# Reversed-phase metabolite profile of Prochlorococcus MED4 cultures over 48 h with and without cyanophage P-SSP7

Non-axenic cultures of the marine cyanobacterium Prochlorococcus MED4, which carry associated heterotrophic bacteria, were left uninfected or given the T7-like cyanophage P-SSP7 at a low or high virus-to-host ratio. Particulate metabolites were collected on 0.2 µm filters at intervals over 48 h and quantified per litre of culture. Cultures given more virus are infected sooner and more synchronously, and lytic infection diverts host carbon, energy and nucleotides into new virions before the cells burst.

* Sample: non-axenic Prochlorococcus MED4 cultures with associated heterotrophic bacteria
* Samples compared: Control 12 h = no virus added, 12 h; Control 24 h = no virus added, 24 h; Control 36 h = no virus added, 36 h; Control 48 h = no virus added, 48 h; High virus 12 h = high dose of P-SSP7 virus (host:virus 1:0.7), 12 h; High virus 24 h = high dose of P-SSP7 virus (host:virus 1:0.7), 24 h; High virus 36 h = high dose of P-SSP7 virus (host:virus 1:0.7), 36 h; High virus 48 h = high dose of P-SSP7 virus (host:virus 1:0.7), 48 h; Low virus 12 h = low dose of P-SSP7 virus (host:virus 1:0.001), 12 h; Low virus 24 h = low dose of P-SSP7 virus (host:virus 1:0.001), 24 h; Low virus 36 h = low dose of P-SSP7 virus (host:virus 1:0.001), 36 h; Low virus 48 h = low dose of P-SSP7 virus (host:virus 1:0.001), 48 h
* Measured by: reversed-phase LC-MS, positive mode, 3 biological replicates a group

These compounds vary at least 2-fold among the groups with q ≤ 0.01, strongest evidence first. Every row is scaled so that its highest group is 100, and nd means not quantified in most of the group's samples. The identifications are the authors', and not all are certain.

metabolite	Control 12 h	Control 24 h	Control 36 h	Control 48 h	High virus 12 h	High virus 24 h	High virus 36 h	High virus 48 h	Low virus 12 h	Low virus 24 h	Low virus 36 h	Low virus 48 h
Desthiobiotin	65	84	100	81	29	2	7	<1	44	64	49	9
Pantothenic acid	1	2	4	6	<1	10	100	27	1	3	7	11
Riboflavin	1	5	45	20	2	13	100	42	1	9	91	52
S-Adenosylmethionine	22	53	97	100	14	7	11	8	18	39	62	18
Pyridoxine	15	27	100	76	10	15	16	9	15	25	68	47
S-Adenosylhomocysteine	8	25	67	70	10	10	12	5	12	23	100	29
Pyridoxal	12	24	66	100	9	22	83	57	13	29	92	37
Phenylalanine	17	17	42	46	14	23	54	41	11	23	62	100

S-adenosylmethionine and desthiobiotin build up through the uninfected time course but stay low in high-virus cultures from 24 h onward. Pantothenic acid and riboflavin instead peak in high-virus cultures at 36 h. Amounts are per litre of culture, so they reflect biomass as well as content per cell; lysis lowers biomass in infected cultures, and heterotrophic bacteria contribute to every sample.